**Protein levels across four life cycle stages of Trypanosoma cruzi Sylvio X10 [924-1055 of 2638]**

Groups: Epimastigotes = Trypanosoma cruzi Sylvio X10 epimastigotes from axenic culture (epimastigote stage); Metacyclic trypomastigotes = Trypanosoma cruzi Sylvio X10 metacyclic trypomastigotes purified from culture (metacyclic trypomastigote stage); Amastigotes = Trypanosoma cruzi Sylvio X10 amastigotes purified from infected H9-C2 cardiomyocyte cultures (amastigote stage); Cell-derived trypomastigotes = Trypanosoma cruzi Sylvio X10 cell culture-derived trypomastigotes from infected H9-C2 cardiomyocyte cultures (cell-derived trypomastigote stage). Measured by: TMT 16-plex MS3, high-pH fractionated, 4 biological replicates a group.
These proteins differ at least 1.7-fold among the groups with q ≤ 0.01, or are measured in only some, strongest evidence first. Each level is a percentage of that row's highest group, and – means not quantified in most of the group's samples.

ABC transporter (TCDM_08331): Epimastigotes = 28, Metacyclic trypomastigotes = 79, Amastigotes = 100, Cell-derived trypomastigotes = 58; Putative poly(A)-specific ribonuclease PARN (C4B63_160g6): Epimastigotes = 100, Metacyclic trypomastigotes = 41, Amastigotes = –, Cell-derived trypomastigotes = 23; Uncharacterized protein (TCDM_01263): Epimastigotes = 15, Metacyclic trypomastigotes = 62, Amastigotes = 55, Cell-derived trypomastigotes = 100; Putative kinesin-like protein (C3747_101g163): Epimastigotes = 60, Metacyclic trypomastigotes = 29, Amastigotes = 100, Cell-derived trypomastigotes = 28; J domain-containing protein (C4B63_61g96): Epimastigotes = 100, Metacyclic trypomastigotes = 37, Amastigotes = 25, Cell-derived trypomastigotes = 26; Uncharacterized protein (C3747_83g82): Epimastigotes = 42, Metacyclic trypomastigotes = 26, Amastigotes = 42, Cell-derived trypomastigotes = 100; Tripartite attachment complex protein 102 (Tc00.1047053509207.40): Epimastigotes = 69, Metacyclic trypomastigotes = 27, Amastigotes = 100, Cell-derived trypomastigotes = 35; RNA helicase (C4B63_7g282): Epimastigotes = 100, Metacyclic trypomastigotes = 39, Amastigotes = 34, Cell-derived trypomastigotes = 50.
Mitochondrial ribosomal protein L3, putative (Tc00.1047053507795.100): Epimastigotes = 100, Metacyclic trypomastigotes = 57, Amastigotes = 25, Cell-derived trypomastigotes = 33; Uncharacterized protein (MOQ_003467): Epimastigotes = 63, Metacyclic trypomastigotes = 100, Amastigotes = 44, Cell-derived trypomastigotes = 26; Uncharacterized protein (C3747_21g175): Epimastigotes = 100, Metacyclic trypomastigotes = 19, Amastigotes = –, Cell-derived trypomastigotes = 24; Uncharacterized protein (C4B63_47g81): Epimastigotes = 23, Metacyclic trypomastigotes = 100, Amastigotes = 53, Cell-derived trypomastigotes = 89; Uncharacterized protein (C4B63_4g320): Epimastigotes = 35, Metacyclic trypomastigotes = 33, Amastigotes = 96, Cell-derived trypomastigotes = 100; Cytochrome c oxidase assembly factor (TCDM_00967): Epimastigotes = 62, Metacyclic trypomastigotes = 100, Amastigotes = 37, Cell-derived trypomastigotes = 28; Calreticulin (C4B63_104g78): Epimastigotes = 43, Metacyclic trypomastigotes = 30, Amastigotes = 81, Cell-derived trypomastigotes = 100; Putative pantothenate kinase subunit (C4B63_112g23): Epimastigotes = 100, Metacyclic trypomastigotes = 42, Amastigotes = 35, Cell-derived trypomastigotes = 32.
PH domain-containing protein (Tc00.1047053507991.40): Epimastigotes = 100, Metacyclic trypomastigotes = 28, Amastigotes = 32, Cell-derived trypomastigotes = 35; Cilia- and flagella-associated protein 58 central coiled coil domain-containing protein (TCDM_12448): Epimastigotes = 18, Metacyclic trypomastigotes = 100, Amastigotes = 71, Cell-derived trypomastigotes = 79; Autophagy-related protein 24 (C4B63_2g85): Epimastigotes = 51, Metacyclic trypomastigotes = 48, Amastigotes = 100, Cell-derived trypomastigotes = 34; Cyclin 1 (C4B63_27g229): Epimastigotes = 100, Metacyclic trypomastigotes = 62, Amastigotes = –, Cell-derived trypomastigotes = 29; Pyrroline-5-carboxylate reductase (TCDM_02525): Epimastigotes = 100, Metacyclic trypomastigotes = 62, Amastigotes = 33, Cell-derived trypomastigotes = 42; Uncharacterized protein (C3747_148g107): Epimastigotes = 93, Metacyclic trypomastigotes = 100, Amastigotes = 29, Cell-derived trypomastigotes = 25; FCP1 homology domain-containing protein (C4B63_2g33): Epimastigotes = 100, Metacyclic trypomastigotes = 52, Amastigotes = 22, Cell-derived trypomastigotes = 46; Uncharacterized protein (Tc00.1047053509023.190): Epimastigotes = 100, Metacyclic trypomastigotes = 28, Amastigotes = –, Cell-derived trypomastigotes = 30.
Cilia- and flagella-associated protein 263 (C4B63_52g53): Epimastigotes = 25, Metacyclic trypomastigotes = 100, Amastigotes = 40, Cell-derived trypomastigotes = 85; Uncharacterized protein (C4B63_6g409): Epimastigotes = 22, Metacyclic trypomastigotes = 100, Amastigotes = 34, Cell-derived trypomastigotes = 82; MORN repeat-containing protein (C4B63_48g114): Epimastigotes = 29, Metacyclic trypomastigotes = 100, Amastigotes = 32, Cell-derived trypomastigotes = 77; Signal peptidase complex catalytic subunit SEC11 (TCDM_13853): Epimastigotes = 32, Metacyclic trypomastigotes = 34, Amastigotes = 24, Cell-derived trypomastigotes = 100; Short chain dehydrogenase/reductase, putative (Tc00.1047053511907.70): Epimastigotes = 99, Metacyclic trypomastigotes = 100, Amastigotes = 61, Cell-derived trypomastigotes = 29; malate dehydrogenase (O61084): Epimastigotes = 60, Metacyclic trypomastigotes = 35, Amastigotes = 30, Cell-derived trypomastigotes = 100; Defective in cullin neddylation protein (TCDM_03499): Epimastigotes = 36, Metacyclic trypomastigotes = 31, Amastigotes = 100, Cell-derived trypomastigotes = 45; Mucin-associated surface protein (MASP) (TCDM_07382): Epimastigotes = 62, Metacyclic trypomastigotes = 29, Amastigotes = 26, Cell-derived trypomastigotes = 100.
Inosine/uridine-preferring nucleoside hydrolase domain-containing protein (Tc00.1047053508919.50): Epimastigotes = 31, Metacyclic trypomastigotes = 47, Amastigotes = 100, Cell-derived trypomastigotes = 35; Putative poly(A)-specific ribonuclease PARN (C3747_71g13): Epimastigotes = 100, Metacyclic trypomastigotes = 64, Amastigotes = 40, Cell-derived trypomastigotes = 23; Heat shock protein HslVU, ATPase subunit HslU, putative (Tc00.1047053506739.50): Epimastigotes = 100, Metacyclic trypomastigotes = 66, Amastigotes = 33, Cell-derived trypomastigotes = 46; Putative monoglyceride lipase (C3747_336g6): Epimastigotes = 26, Metacyclic trypomastigotes = 100, Amastigotes = 61, Cell-derived trypomastigotes = 53; DUF1479 domain protein (TCDM_04049): Epimastigotes = 42, Metacyclic trypomastigotes = 100, Amastigotes = 76, Cell-derived trypomastigotes = 26; CAAX prenyl protease (C3747_1g395): Epimastigotes = 100, Metacyclic trypomastigotes = 70, Amastigotes = 31, Cell-derived trypomastigotes = 64; Uncharacterized protein (C3747_130g53): Epimastigotes = 18, Metacyclic trypomastigotes = 100, Amastigotes = 58, Cell-derived trypomastigotes = 30; Putative retrotransposon hot spot (RHS) protein (C3747_108g182): Epimastigotes = 38, Metacyclic trypomastigotes = 100, Amastigotes = 26, Cell-derived trypomastigotes = 25.
Uncharacterized protein (TCDM_06825): Epimastigotes = 40, Metacyclic trypomastigotes = 36, Amastigotes = 100, Cell-derived trypomastigotes = 78; Eukaryotic translation initiation factor 3 subunit a (TCDM_08229): Epimastigotes = 100, Metacyclic trypomastigotes = 53, Amastigotes = 34, Cell-derived trypomastigotes = 76; Uncharacterized protein (C4B63_42g196): Epimastigotes = 22, Metacyclic trypomastigotes = 100, Amastigotes = 39, Cell-derived trypomastigotes = 49; Uncharacterized protein (C4B63_2g410): Epimastigotes = 16, Metacyclic trypomastigotes = 100, Amastigotes = 30, Cell-derived trypomastigotes = 86; Uncharacterized protein (TCDM_02626): Epimastigotes = 32, Metacyclic trypomastigotes = 30, Amastigotes = 100, Cell-derived trypomastigotes = 32; Ubiquitin carboxyl-terminal hydrolase (C4B63_19g135): Epimastigotes = 27, Metacyclic trypomastigotes = 100, Amastigotes = 80, Cell-derived trypomastigotes = 70; RNA helicase (TCDM_00773): Epimastigotes = 35, Metacyclic trypomastigotes = 54, Amastigotes = 100, Cell-derived trypomastigotes = 75; Uncharacterized protein (Tc00.1047053506559.20): Epimastigotes = 20, Metacyclic trypomastigotes = 100, Amastigotes = 32, Cell-derived trypomastigotes = 32.
Translocon-associated protein subunit beta (C4B63_18g210): Epimastigotes = 44, Metacyclic trypomastigotes = 31, Amastigotes = 48, Cell-derived trypomastigotes = 100; Uncharacterized protein (TCDM_03848): Epimastigotes = 79, Metacyclic trypomastigotes = 100, Amastigotes = 26, Cell-derived trypomastigotes = 34; Phosphotransferase (TCDM_04644): Epimastigotes = 75, Metacyclic trypomastigotes = 76, Amastigotes = 28, Cell-derived trypomastigotes = 100; Uncharacterized protein (C4B63_31g99): Epimastigotes = 35, Metacyclic trypomastigotes = 84, Amastigotes = 100, Cell-derived trypomastigotes = 55; Dipeptidyl-peptidase 8-like serine peptidase (TCDM_08288): Epimastigotes = 26, Metacyclic trypomastigotes = 71, Amastigotes = 100, Cell-derived trypomastigotes = 56; Uncharacterized protein (C3747_11g357): Epimastigotes = 78, Metacyclic trypomastigotes = 31, Amastigotes = 100, Cell-derived trypomastigotes = 32; Nucleoside diphosphate kinase 3 (C4B63_7g254): Epimastigotes = 26, Metacyclic trypomastigotes = 72, Amastigotes = 49, Cell-derived trypomastigotes = 100; Paraflagellar rod protein 2 (C4B63_10g287): Epimastigotes = 16, Metacyclic trypomastigotes = 100, Amastigotes = 17, Cell-derived trypomastigotes = 82.
PUM-HD domain-containing protein (C3747_109g159): Epimastigotes = 44, Metacyclic trypomastigotes = 31, Amastigotes = 36, Cell-derived trypomastigotes = 100; Uncharacterized protein (TCDM_14492): Epimastigotes = 25, Metacyclic trypomastigotes = 32, Amastigotes = 100, Cell-derived trypomastigotes = 46; Putative prefoldin (C4B63_76g30): Epimastigotes = 100, Metacyclic trypomastigotes = 32, Amastigotes = 27, Cell-derived trypomastigotes = 59; Uncharacterized protein (TCDM_02089): Epimastigotes = 74, Metacyclic trypomastigotes = 33, Amastigotes = 100, Cell-derived trypomastigotes = 44; High mobility group protein, putative (Tc00.1047053504431.64): Epimastigotes = 36, Metacyclic trypomastigotes = 52, Amastigotes = 100, Cell-derived trypomastigotes = 51; Ribosomal protein L9 domain-containing protein (Tc00.1047053511817.240): Epimastigotes = 100, Metacyclic trypomastigotes = 49, Amastigotes = 18, Cell-derived trypomastigotes = 27; Putative RNA editing complex protein MP46 (C4B63_2g383): Epimastigotes = 100, Metacyclic trypomastigotes = 57, Amastigotes = 34, Cell-derived trypomastigotes = 49; Putative oxidoreductase (C4B63_16g317): Epimastigotes = 100, Metacyclic trypomastigotes = 87, Amastigotes = 27, Cell-derived trypomastigotes = 24.
Glyceraldehyde-3-phosphate dehydrogenase (C4B63_18g232): Epimastigotes = 38, Metacyclic trypomastigotes = 37, Amastigotes = 43, Cell-derived trypomastigotes = 100; G-actin binding protein, putative (Tc00.1047053509799.30): Epimastigotes = 40, Metacyclic trypomastigotes = 54, Amastigotes = 100, Cell-derived trypomastigotes = 31; Kinetoplast DNA-associated protein (TCDM_14502): Epimastigotes = 21, Metacyclic trypomastigotes = 19, Amastigotes = 100, Cell-derived trypomastigotes = 31; Putative co-chaperone GrpE (C3747_41g203): Epimastigotes = 100, Metacyclic trypomastigotes = 50, Amastigotes = 37, Cell-derived trypomastigotes = 35; WW domain-containing protein (C4B63_55g91): Epimastigotes = 100, Metacyclic trypomastigotes = 33, Amastigotes = 36, Cell-derived trypomastigotes = 28; Hexosyltransferase (C4B63_104g57): Epimastigotes = 100, Metacyclic trypomastigotes = 43, Amastigotes = –, Cell-derived trypomastigotes = 24; Mitogen-activated protein kinase (C4B63_21g282): Epimastigotes = 16, Metacyclic trypomastigotes = 41, Amastigotes = 100, Cell-derived trypomastigotes = 71; Katanin p60 ATPase-containing subunit A1 (KATNA1): Epimastigotes = 38, Metacyclic trypomastigotes = 71, Amastigotes = 95, Cell-derived trypomastigotes = 100.
Uncharacterized protein (C4B63_10g416): Epimastigotes = 77, Metacyclic trypomastigotes = 100, Amastigotes = 27, Cell-derived trypomastigotes = 64; TC3_47I12.8 (TC3_47I12.8): Epimastigotes = 100, Metacyclic trypomastigotes = 45, Amastigotes = 55, Cell-derived trypomastigotes = 27; MORN repeat-containing protein 3 (C4B63_4g87): Epimastigotes = 29, Metacyclic trypomastigotes = 91, Amastigotes = 40, Cell-derived trypomastigotes = 100; Dynein assembly factor with WD repeat domains 1 (Tc00.1047053509563.30): Epimastigotes = 34, Metacyclic trypomastigotes = 59, Amastigotes = 100, Cell-derived trypomastigotes = 87; Putative Biotin--acetyl-CoA-carboxylase ligase (C4B63_40g25): Epimastigotes = 36, Metacyclic trypomastigotes = 46, Amastigotes = 100, Cell-derived trypomastigotes = 58; WW domain-containing protein (C4B63_48g25): Epimastigotes = 47, Metacyclic trypomastigotes = 33, Amastigotes = 100, Cell-derived trypomastigotes = 67; NADP-dependent alcohol hydrogenase, putative (MOQ_009306): Epimastigotes = 100, Metacyclic trypomastigotes = 46, Amastigotes = 44, Cell-derived trypomastigotes = 26; Trafficking protein particle complex subunit (C4B63_147g59): Epimastigotes = 100, Metacyclic trypomastigotes = 56, Amastigotes = 30, Cell-derived trypomastigotes = 30.
Mitogen-activated protein kinase (TCDM_09858): Epimastigotes = 100, Metacyclic trypomastigotes = 39, Amastigotes = –, Cell-derived trypomastigotes = 28; Uncharacterized protein (TCDM_05212): Epimastigotes = 54, Metacyclic trypomastigotes = 100, Amastigotes = 24, Cell-derived trypomastigotes = 32; fructose-bisphosphatase (C4B63_38g47): Epimastigotes = 35, Metacyclic trypomastigotes = 65, Amastigotes = 100, Cell-derived trypomastigotes = 47; Putative plectin (C4B63_102g38): Epimastigotes = 68, Metacyclic trypomastigotes = 32, Amastigotes = 100, Cell-derived trypomastigotes = 82; Putative MIX protein (C4B63_59g129): Epimastigotes = 100, Metacyclic trypomastigotes = 75, Amastigotes = 31, Cell-derived trypomastigotes = 32; Splicing factor PTSR1 interacting protein (C3747_282g12): Epimastigotes = 28, Metacyclic trypomastigotes = 42, Amastigotes = 100, Cell-derived trypomastigotes = 42; Phosphoribulokinase/uridine kinase domain-containing protein (C4B63_25g228): Epimastigotes = 93, Metacyclic trypomastigotes = 50, Amastigotes = 19, Cell-derived trypomastigotes = 100; SRP9 domain-containing protein (C4B63_34g316): Epimastigotes = 100, Metacyclic trypomastigotes = 27, Amastigotes = 31, Cell-derived trypomastigotes = 48.
Putative rRNA methyltransferase (C4B63_9g246): Epimastigotes = 100, Metacyclic trypomastigotes = 28, Amastigotes = 33, Cell-derived trypomastigotes = 74; non-specific serine/threonine protein kinase (C3747_49g168): Epimastigotes = 35, Metacyclic trypomastigotes = 89, Amastigotes = 48, Cell-derived trypomastigotes = 100; Phosphatidic acid phosphatase (TCDM_02336): Epimastigotes = 100, Metacyclic trypomastigotes = 73, Amastigotes = –, Cell-derived trypomastigotes = 27; Putative formin homology 2 (FH2) domain protein (C4B63_87g26): Epimastigotes = 100, Metacyclic trypomastigotes = 34, Amastigotes = 27, Cell-derived trypomastigotes = 38; Uncharacterized protein (C4B63_9g323): Epimastigotes = 100, Metacyclic trypomastigotes = 25, Amastigotes = 41, Cell-derived trypomastigotes = 36; Uncharacterized protein (C4B63_95g16): Epimastigotes = 100, Metacyclic trypomastigotes = 20, Amastigotes = 38, Cell-derived trypomastigotes = 43; Retrotransposon hot spot (RHS) protein (TCDM_13461): Epimastigotes = 29, Metacyclic trypomastigotes = 100, Amastigotes = 99, Cell-derived trypomastigotes = 37; Dynein heavy chain coiled coil stalk domain-containing protein (C4B63_47g59): Epimastigotes = 20, Metacyclic trypomastigotes = 100, Amastigotes = 14, Cell-derived trypomastigotes = 75.
RING-type E3 ubiquitin transferase (TCDM_04168): Epimastigotes = 84, Metacyclic trypomastigotes = 100, Amastigotes = 33, Cell-derived trypomastigotes = 39; Glucokinase (C4B63_81g59): Epimastigotes = 79, Metacyclic trypomastigotes = 100, Amastigotes = 28, Cell-derived trypomastigotes = 66; Uncharacterized protein (TCDM_00263): Epimastigotes = 30, Metacyclic trypomastigotes = 56, Amastigotes = 100, Cell-derived trypomastigotes = 60; Nicastrin (TCDM_07300): Epimastigotes = 24, Metacyclic trypomastigotes = 100, Amastigotes = 94, Cell-derived trypomastigotes = 79; Vacuolar transporter chaperone 4 (TCDM_03752): Epimastigotes = 100, Metacyclic trypomastigotes = 88, Amastigotes = 52, Cell-derived trypomastigotes = 28; Cytochrome c oxidase copper chaperone, putative (Tc00.1047053508153.994): Epimastigotes = 100, Metacyclic trypomastigotes = 77, Amastigotes = 65, Cell-derived trypomastigotes = 32; Putative 60S ribosomal protein L9 (C3747_104g112): Epimastigotes = 68, Metacyclic trypomastigotes = 37, Amastigotes = 44, Cell-derived trypomastigotes = 100; Putative enoyl-CoA hydratase, mitochondrial (C4B63_4g171): Epimastigotes = 40, Metacyclic trypomastigotes = 55, Amastigotes = 100, Cell-derived trypomastigotes = 43.
Multifunctional methyltransferase subunit TRM112 (Tc00.1047053507521.30): Epimastigotes = 100, Metacyclic trypomastigotes = 29, Amastigotes = 25, Cell-derived trypomastigotes = 49; Leucine-rich repeat protein (LRRP) (Tc00.1047053511857.10): Epimastigotes = 73, Metacyclic trypomastigotes = 100, Amastigotes = 22, Cell-derived trypomastigotes = 30; Mucin-associated surface protein (MASP) (Tc00.1047053507641.50): Epimastigotes = 33, Metacyclic trypomastigotes = 79, Amastigotes = 100, Cell-derived trypomastigotes = 26; Basal body protein (ECC02_005150): Epimastigotes = 52, Metacyclic trypomastigotes = 26, Amastigotes = 100, Cell-derived trypomastigotes = 26; Uncharacterized protein (C3747_2g282): Epimastigotes = 26, Metacyclic trypomastigotes = 56, Amastigotes = 100, Cell-derived trypomastigotes = 51; Putative cell cycle sequence binding phosphoprotein (RBP33) (C4B63_338g16): Epimastigotes = 100, Metacyclic trypomastigotes = 33, Amastigotes = 26, Cell-derived trypomastigotes = 43; Superoxide dismutase (C3747_68g74): Epimastigotes = 37, Metacyclic trypomastigotes = 85, Amastigotes = 100, Cell-derived trypomastigotes = 60; 4E-interacting protein (C3747_1g170): Epimastigotes = 61, Metacyclic trypomastigotes = 33, Amastigotes = 100, Cell-derived trypomastigotes = 72.
Phosphatidylinositol-4-phosphate 5-kinase related (ECC02_005623): Epimastigotes = 100, Metacyclic trypomastigotes = 30, Amastigotes = 32, Cell-derived trypomastigotes = 32; glutamine--fructose-6-phosphate transaminase (isomerizing) (TCDM_01902): Epimastigotes = 91, Metacyclic trypomastigotes = 69, Amastigotes = 29, Cell-derived trypomastigotes = 100; Trichohyalin-plectin-homology domain-containing protein (TCDM_09813): Epimastigotes = 16, Metacyclic trypomastigotes = 100, Amastigotes = 18, Cell-derived trypomastigotes = 70; Electron transfer flavoprotein-ubiquinone oxidoreductase (TCDM_01708): Epimastigotes = 21, Metacyclic trypomastigotes = 100, Amastigotes = 89, Cell-derived trypomastigotes = 30; Abnormal spindle-like microcephaly-associated protein ASH domain-containing protein (TCDM_08622): Epimastigotes = 22, Metacyclic trypomastigotes = 100, Amastigotes = 32, Cell-derived trypomastigotes = 68; Uncharacterized protein (TCDM_10416): Epimastigotes = 71, Metacyclic trypomastigotes = 100, Amastigotes = 31, Cell-derived trypomastigotes = 54; Uncharacterized protein (TCDM_08678): Epimastigotes = 45, Metacyclic trypomastigotes = 100, Amastigotes = 18, Cell-derived trypomastigotes = 33; Mitochondrial RNA binding protein (C3747_14g78): Epimastigotes = 48, Metacyclic trypomastigotes = 26, Amastigotes = 100, Cell-derived trypomastigotes = 49.
Scaffold protein Nfu/NifU N-terminal domain-containing protein (C3747_4g767): Epimastigotes = 100, Metacyclic trypomastigotes = 34, Amastigotes = 45, Cell-derived trypomastigotes = 31; Putative serine/threonine protein phosphatase (C4B63_18g133): Epimastigotes = 29, Metacyclic trypomastigotes = 37, Amastigotes = 100, Cell-derived trypomastigotes = 47; Uncharacterized protein (TCDM_04753): Epimastigotes = 28, Metacyclic trypomastigotes = 100, Amastigotes = 42, Cell-derived trypomastigotes = 66; Clu domain-containing protein (ECC02_003292): Epimastigotes = 27, Metacyclic trypomastigotes = 100, Amastigotes = 46, Cell-derived trypomastigotes = 47; Mitochondrial RNA binding complex 1 subunit (C4B63_6g412): Epimastigotes = 100, Metacyclic trypomastigotes = 22, Amastigotes = 18, Cell-derived trypomastigotes = 26; EF-hand domain-containing protein (TCDM_00077): Epimastigotes = 45, Metacyclic trypomastigotes = 100, Amastigotes = 24, Cell-derived trypomastigotes = 60; Survival motor neuron Tudor domain-containing protein (C4B63_148g29): Epimastigotes = 27, Metacyclic trypomastigotes = 39, Amastigotes = 100, Cell-derived trypomastigotes = 43; adenylate kinase (TCDM_04158): Epimastigotes = 21, Metacyclic trypomastigotes = 100, Amastigotes = 22, Cell-derived trypomastigotes = 73.
Putative 40S ribosomal protein S15 (Tcc2i18.5): Epimastigotes = 42, Metacyclic trypomastigotes = 33, Amastigotes = 40, Cell-derived trypomastigotes = 100; Mevalonate kinase (C4B63_44g211): Epimastigotes = 100, Metacyclic trypomastigotes = 40, Amastigotes = 31, Cell-derived trypomastigotes = 39; EF-hand domain-containing protein (C4B63_2g437): Epimastigotes = 26, Metacyclic trypomastigotes = 100, Amastigotes = 14, Cell-derived trypomastigotes = 43; Adenylate kinase 5 (AdK5): Epimastigotes = 30, Metacyclic trypomastigotes = 51, Amastigotes = 100, Cell-derived trypomastigotes = 35.